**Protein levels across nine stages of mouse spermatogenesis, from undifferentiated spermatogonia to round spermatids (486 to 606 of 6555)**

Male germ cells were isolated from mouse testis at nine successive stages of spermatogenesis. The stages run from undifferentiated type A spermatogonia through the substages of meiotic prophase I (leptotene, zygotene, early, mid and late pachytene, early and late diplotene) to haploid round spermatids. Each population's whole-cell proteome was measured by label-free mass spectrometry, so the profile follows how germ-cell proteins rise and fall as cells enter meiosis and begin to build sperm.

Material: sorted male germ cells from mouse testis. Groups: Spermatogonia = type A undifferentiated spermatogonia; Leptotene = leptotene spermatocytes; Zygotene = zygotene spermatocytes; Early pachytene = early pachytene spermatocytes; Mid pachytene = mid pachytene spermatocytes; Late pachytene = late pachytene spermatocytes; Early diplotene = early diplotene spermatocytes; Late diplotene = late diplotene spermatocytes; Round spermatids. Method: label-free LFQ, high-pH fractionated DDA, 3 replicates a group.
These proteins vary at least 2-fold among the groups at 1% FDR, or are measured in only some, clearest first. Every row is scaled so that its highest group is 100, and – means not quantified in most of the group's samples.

| symbol | description | Spermatogonia | Leptotene | Zygotene | Early pachytene | Mid pachytene | Late pachytene | Early diplotene | Late diplotene | Round spermatids |
| --- | --- | --- | --- | --- | --- | --- | --- | --- | --- | --- |
| Nes | Nestin | 100 | <1 | <1 | <1 | <1 | – | 2 | 1 | <1 |
| Atp11c | Phospholipid-transporting ATPase 11C | 11 | 46 | 100 | 66 | 17 | 9 | 4 | 2 | 9 |
| Atp2b1 | Plasma membrane calcium-transporting ATPase 1 | 75 | 87 | 100 | 70 | 16 | 8 | 5 | 3 | 12 |
| Oscp1 | Protein OSCP1 | 9 | 9 | 9 | 17 | 66 | 89 | 75 | 100 | 94 |
| Map3k4 | Mitogen-activated protein kinase kinase kinase 4 | 100 | 63 | 41 | 33 | 16 | 5 | 4 | 1 | 5 |
| Casp2 | Caspase-2 | 66 | 100 | 37 | 11 | 10 | 3 | <1 | <1 | 4 |
| Rcn1 | Reticulocalbin-1 | 100 | 10 | 9 | 8 | 1 | – | – | 1 | 5 |
| Usp28 | Ubiquitin carboxyl-terminal hydrolase 28 | 100 | 44 | 33 | 30 | 23 | 11 | 4 | 2 | 4 |
| Pdcl2 | Phosducin-like protein 2 | – | – | 2 | 6 | 27 | 32 | 42 | 57 | 100 |
| Drc3 | Dynein regulatory complex subunit 3 | – | – | 1 | 8 | 56 | 93 | 82 | 62 | 100 |
| Pls1 | Plastin-1 | 38 | 100 | 49 | 25 | 7 | 6 | 3 | 1 | 5 |
| Ass1 | Argininosuccinate synthase | 100 | 85 | 40 | 42 | 8 | <1 | <1 | 1 | 18 |
| Dnaja4 | DnaJ homolog subfamily A member 4 | 8 | 4 | 19 | 25 | 44 | 35 | 30 | 27 | 100 |
| Adgb | Androglobin | 43 | 54 | 3 | 16 | 56 | 55 | 37 | 38 | 100 |
| Eef2k | Eukaryotic elongation factor 2 kinase | 18 | 100 | 18 | 13 | 1 | 1 | – | <1 | 1 |
| Ampd2 | AMP deaminase 2 | 100 | 41 | 30 | 25 | 17 | 12 | 11 | 6 | 10 |
| Dgke | Diacylglycerol kinase epsilon | 19 | 6 | 27 | 54 | 89 | 95 | 94 | 100 | 64 |
| Fbxo4 | F-box only protein 4 | – | – | 1 | 4 | 17 | 35 | 91 | 100 | 64 |
| Gramd1c | Protein Aster-C | <1 | 10 | 9 | 4 | 18 | 25 | 48 | 100 | 49 |
| Foxk1 | Forkhead box protein K1 | 30 | 15 | 2 | 6 | 51 | 77 | 76 | 89 | 100 |
| Septin11 | Septin-11 | 100 | 12 | 6 | 3 | 1 | <1 | <1 | <1 | <1 |
| Lgals1 | Galectin-1 | 100 | 19 | 13 | 11 | 6 | 4 | 4 | 3 | 6 |
| Agfg2 | Arf-GAP domain and FG repeat-containing protein 2 | 100 | 87 | 53 | 28 | 15 | 7 | 4 | 3 | 10 |
| Dicer1 | Endoribonuclease Dicer | 88 | 93 | 100 | 100 | 46 | 16 | 2 | 2 | 13 |
| Casp7 | Caspase-7 | 100 | 72 | 41 | 25 | 3 | 1 | 4 | 1 | 3 |
| Ano10 | Anoctamin-10 | 7 | 10 | 24 | 38 | 56 | 78 | 93 | 100 | 80 |
| Otud6a | OTU domain-containing protein 6A | 5 | 100 | 73 | 57 | 27 | 24 | 15 | 17 | 23 |
| Sun2 | SUN domain-containing protein 2 | 100 | 32 | 25 | 9 | <1 | – | 1 | 5 | 2 |
| Fthl17e | Ferritin heavy polypeptide-like 17E | 100 | 48 | 59 | 43 | 13 | 14 | 7 | 4 | 9 |
| Me1 | NADP-dependent malic enzyme | 13 | 9 | 11 | 14 | 36 | 46 | 81 | 96 | 100 |
| Cyb5a | Cytochrome b5 | 100 | 8 | 7 | 10 | 4 | 3 | 4 | 6 | 16 |
| Ccdc6 | Coiled-coil domain-containing protein 6 | 100 | 70 | 36 | 20 | 6 | 3 | 2 | <1 | 5 |
| Pcna | Proliferating cell nuclear antigen | 63 | 100 | 46 | 59 | 68 | 37 | 12 | 5 | 18 |
| Ccdc93 | Coiled-coil domain-containing protein 93 | 82 | 100 | 67 | 46 | 24 | 14 | 15 | 3 | 22 |
| Mta3 | Metastasis-associated protein MTA3 | 97 | 55 | 100 | 37 | 20 | 8 | 5 | 3 | 6 |
| Calcoco1 | Calcium-binding and coiled-coil domain-containing protein 1 | 29 | 8 | 15 | 29 | 53 | 80 | 99 | 100 | 66 |
| Srbd1 | S1 RNA-binding domain-containing protein 1 | 22 | 38 | 100 | 59 | 19 | 11 | 8 | 6 | 8 |
| Msi1 | RNA-binding protein Musashi homolog 1 | 100 | 23 | <1 | 1 | <1 | – | – | – | <1 |
| Aldh1b1 | Aldehyde dehydrogenase X, mitochondrial | 100 | 10 | 7 | 8 | 3 | 1 | 3 | 2 | 9 |
| Sgo2a | Shugoshin 2A | 5 | 4 | 8 | 19 | 48 | 60 | 57 | 100 | 25 |
| Acadsb | Short/branched chain specific acyl-CoA dehydrogenase, mitochondrial | 48 | 33 | 81 | 100 | 47 | 14 | 1 | – | 9 |
| Drap1 | Dr1-associated corepressor | 2 | 3 | 3 | 6 | 32 | 27 | 100 | 49 | 98 |
| Dnajc9 | DnaJ homolog subfamily C member 9 | 38 | 100 | 95 | 55 | 19 | 12 | 8 | 6 | 19 |
| Henmt1 | Small RNA 2'-O-methyltransferase | 3 | – | – | 1 | 24 | 53 | 18 | 100 | 60 |
| Espl1 | Separin | 18 | 17 | 10 | 15 | 51 | 58 | 74 | 100 | 32 |
| Rps28 | Small ribosomal subunit protein eS28 | 2 | 90 | 100 | 54 | 1 | 3 | 43 | 1 | 1 |
| Igf2bp1 | Insulin-like growth factor 2 mRNA-binding protein 1 | 100 | 43 | 29 | 21 | 15 | 10 | 8 | 8 | 10 |
| Osbp2 | Oxysterol-binding protein 2 | <1 | 1 | 2 | 10 | <1 | 5 | 16 | 86 | 100 |
| Fkbp10 | Peptidyl-prolyl cis-trans isomerase FKBP10 | 100 | 23 | 56 | 40 | 11 | 3 | <1 | <1 | 3 |
| Gpx1 | Glutathione peroxidase 1 | 100 | 13 | 10 | 11 | 6 | 4 | 4 | 3 | 7 |
| Rfx2 | DNA-binding protein RFX2 | – | 1 | 2 | 13 | 35 | 62 | 100 | 84 | 84 |
| Mcm4 | DNA replication licensing factor MCM4 | 100 | 97 | 66 | 49 | 26 | 18 | 14 | 11 | 19 |
| Atl1 | Atlastin-1 | 6 | 7 | 10 | 16 | 29 | 43 | 69 | 100 | 82 |
| Snx16 | Sorting nexin-16 | 4 | 100 | 76 | 49 | 10 | 6 | 1 | – | 2 |
| Ddx21 | Nucleolar RNA helicase 2 | 100 | 72 | 81 | 68 | 45 | 21 | 16 | 10 | 19 |
| Ropn1 | Ropporin-1 | <1 | <1 | 4 | <1 | <1 | – | – | <1 | 100 |
| Usp11 | Ubiquitin carboxyl-terminal hydrolase 11 | 26 | 100 | 49 | 12 | – | 1 | – | – | 1 |
| Ak7 | Adenylate kinase 7 | – | – | – | 3 | 22 | 51 | 73 | 99 | 100 |
| Prss37 | Probable inactive serine protease 37 | – | – | 10 | 5 | 11 | – | <1 | 2 | 100 |
| Afg2a | ATPase family gene 2 protein homolog A | 66 | 100 | 89 | 43 | 18 | 12 | 11 | 11 | 17 |
| Cfap97 | Cilia- and flagella-associated protein 97 | <1 | 1 | <1 | 1 | 11 | 35 | 76 | 75 | 100 |
| Dcaf13 | DDB1- and CUL4-associated factor 13 | 100 | 88 | 64 | 62 | 38 | 24 | 11 | 5 | 14 |
| Lasp1 | LIM and SH3 domain protein 1 | 100 | 11 | 10 | 10 | 3 | – | – | 2 | 8 |
| Shoc1 | Protein shortage in chiasmata 1 ortholog | 2 | 60 | 100 | 49 | 23 | 8 | <1 | <1 | 5 |
| Ptk7 | Inactive tyrosine-protein kinase 7 | 100 | 74 | 28 | 7 | 1 | – | – | – | – |
| Ddx4 | ATP-dependent RNA helicase DDX4 | 20 | 12 | 11 | 21 | 85 | 94 | 91 | 100 | 94 |
| Nol6 | Nucleolar protein 6 | 100 | 78 | 60 | 51 | 30 | 18 | 13 | 5 | 14 |
| Manf | Mesencephalic astrocyte-derived neurotrophic factor | 9 | 16 | 52 | 68 | 50 | 68 | 67 | 85 | 100 |
| Fam107b | Protein FAM107B | 7 | 8 | 8 | 8 | 33 | 56 | 92 | 100 | 67 |
| Ppfibp1 | Liprin-beta-1 | 95 | 100 | 93 | 22 | 7 | 2 | 4 | 2 | 6 |
| Serpinb6 | Serpin B6 | 86 | 15 | 10 | 13 | 32 | 67 | 88 | 94 | 100 |
| Iqcb1 | IQ calmodulin-binding motif-containing protein 1 | 14 | 42 | 100 | 88 | 50 | 22 | 11 | 9 | 16 |
| Niban2 | Protein Niban 2 | 100 | 59 | 44 | 41 | 14 | 4 | 2 | 2 | 2 |
| Dmc1 | Meiotic recombination protein DMC1/LIM15 homolog | 4 | 52 | 100 | 67 | 6 | – | 1 | 1 | 8 |
| Rab11fip2 | Rab11 family-interacting protein 2 | 5 | 4 | 20 | 44 | 72 | 81 | 88 | 100 | 71 |
| Mboat7 | Membrane-bound acylglycerophosphatidylinositol O-acyltransferase MBOAT7 | 2 | 25 | 100 | 96 | 11 | 2 | 7 | <1 | 1 |
| Ppp5c | Serine/threonine-protein phosphatase 5 | 10 | 14 | 14 | 24 | 63 | 83 | 93 | 87 | 100 |
| Mtnap1 | Mitochondrial nucleoid-associated protein 1 | 28 | 1 | 2 | 2 | <1 | <1 | <1 | <1 | 100 |
| Chrac1 | Chromatin accessibility complex protein 1 | 4 | 5 | 9 | 12 | 23 | 36 | 50 | 100 | 43 |
| Dpp8 | Dipeptidyl peptidase 8 | 8 | 1 | 8 | 12 | 33 | 65 | 84 | 100 | 89 |
| Gstm2 | Glutathione S-transferase Mu 2 | 100 | 31 | 28 | 36 | 16 | 6 | 10 | 9 | 29 |
| Bin1 | Myc box-dependent-interacting protein 1 | 100 | <1 | <1 | <1 | – | – | – | – | – |
| Slc25a4 | ADP/ATP translocase 1 | 100 | 8 | 10 | 8 | 4 | 3 | 2 | 3 | 7 |
| Hnrnpa1 | Heterogeneous nuclear ribonucleoprotein A1 | 100 | 68 | 46 | 32 | 16 | 10 | 8 | 9 | 18 |
| Pbk | Lymphokine-activated killer T-cell-originated protein kinase | 9 | 9 | 8 | 8 | 29 | 54 | 62 | 100 | 58 |
| Mcm7 | DNA replication licensing factor MCM7 | 100 | 84 | 53 | 42 | 29 | 16 | 12 | 10 | 19 |
| Shmt2 | Serine hydroxymethyltransferase, mitochondrial | 100 | 28 | 19 | 17 | 15 | 15 | 14 | 13 | 9 |
| Rps6ka3 | Ribosomal protein S6 kinase alpha-3 | 55 | 100 | 62 | 48 | 21 | 17 | 12 | 11 | 16 |
| Cdca2 | Cell division cycle-associated protein 2 | 14 | 13 | 3 | 45 | 51 | 63 | 57 | 100 | 30 |
| Pmm1 | Phosphomannomutase 1 | 100 | 99 | 2 | 2 | <1 | – | – | – | 1 |
| Plcb3 | 1-phosphatidylinositol 4,5-bisphosphate phosphodiesterase beta-3 | 37 | 100 | 72 | 35 | 8 | 1 | 12 | 1 | 5 |
| Arsa | Arylsulfatase A | 3 | <1 | <1 | 1 | 2 | 11 | 16 | 33 | 100 |
| Hormad2 | HORMA domain-containing protein 2 | 1 | 43 | 100 | 97 | 74 | 58 | 32 | 22 | 20 |
| Spesp1 | Sperm equatorial segment protein 1 | – | 1 | 2 | 3 | 2 | 2 | 2 | 4 | 100 |
| Rasa2 | Ras GTPase-activating protein 2 | 39 | 100 | 33 | 12 | 5 | 2 | – | <1 | 2 |
| Crot | Peroxisomal carnitine O-octanoyltransferase | 100 | 42 | 43 | 30 | 9 | 6 | 7 | 3 | 8 |
| Arl6 | ADP-ribosylation factor-like protein 6 | 7 | 14 | 18 | 33 | 75 | 81 | 84 | 96 | 100 |
| Ctnna1 | Catenin alpha-1 | 100 | 84 | 52 | 35 | 12 | 4 | <1 | <1 | 5 |
| Chmp2b | Charged multivesicular body protein 2b | 5 | 9 | 20 | 27 | 52 | 73 | 85 | 63 | 100 |
| Cpt1a | Carnitine O-palmitoyltransferase 1, liver isoform | 100 | 62 | 58 | 23 | 3 | 2 | 1 | – | 3 |
| Arl6ip5 | PRA1 family protein 3 | 100 | 5 | 12 | 15 | 37 | 74 | 56 | 81 | 57 |
| Acrbp | Acrosin-binding protein | 1 | <1 | <1 | 3 | 6 | 12 | 7 | 54 | 100 |
| Tcte1 | Dynein regulatory complex subunit 5 | <1 | <1 | – | – | 2 | 11 | 45 | 68 | 100 |
| Ift81 | Intraflagellar transport protein 81 homolog | 9 | 16 | 17 | 27 | 77 | 84 | 94 | 98 | 100 |
| Fscn1 | Fascin | 100 | 21 | 14 | 14 | 3 | 1 | 2 | <1 | 3 |
| Smap1 | Stromal membrane-associated protein 1 | 97 | 100 | 89 | 57 | 14 | 3 | 2 | 2 | 7 |
| Rad23a | UV excision repair protein RAD23 homolog A | 25 | 12 | 5 | 14 | 48 | 77 | 83 | 97 | 100 |
| Pttg1 | Securin | 7 | 5 | 5 | 7 | 36 | 48 | 71 | 100 | 39 |
| Spag6 | Sperm-associated antigen 6 | – | <1 | – | 1 | 5 | 7 | 8 | 14 | 100 |
| Ddx31 | ATP-dependent DNA helicase DDX31 | 85 | 93 | 100 | 75 | 31 | 22 | 11 | 8 | 18 |
| Iqcg | Dynein regulatory complex protein 9 | 4 | – | – | <1 | 17 | 43 | 81 | 100 | 63 |
| Nanos2 | Nanos homolog 2 | 100 | <1 | – | – | <1 | – | – | – | – |
| Lima1 | LIM domain and actin-binding protein 1 | 100 | 10 | 10 | 5 | <1 | <1 | 5 | 2 | 1 |
| Slc25a42 | Mitochondrial coenzyme A transporter SLC25A42 | 3 | 8 | 100 | 52 | 10 | – | 13 | 15 | 11 |
| Utp20 | Small subunit processome component 20 homolog | 100 | 94 | 84 | 69 | 48 | 33 | 17 | 9 | 20 |
| Armc9 | LisH domain-containing protein ARMC9 | 32 | 2 | 4 | 17 | 57 | 61 | 66 | 100 | 78 |
| Txndc16 | Thioredoxin domain-containing protein 16 | 15 | 56 | 100 | 57 | 4 | 1 | 2 | – | 2 |
| Ccdc63 | Coiled-coil domain-containing protein 63 | – | <1 | – | – | – | – | – | – | 100 |
| Rexo2 | Oligoribonuclease, mitochondrial | 37 | 13 | 11 | 12 | 30 | 71 | 100 | 86 | 96 |
| Mapk1 | Mitogen-activated protein kinase 1 | 100 | 98 | 80 | 56 | 28 | 20 | 13 | 9 | 16 |
| Noc2l | Nucleolar complex protein 2 homolog | 100 | 50 | 40 | 32 | 14 | 4 | 5 | 1 | 3 |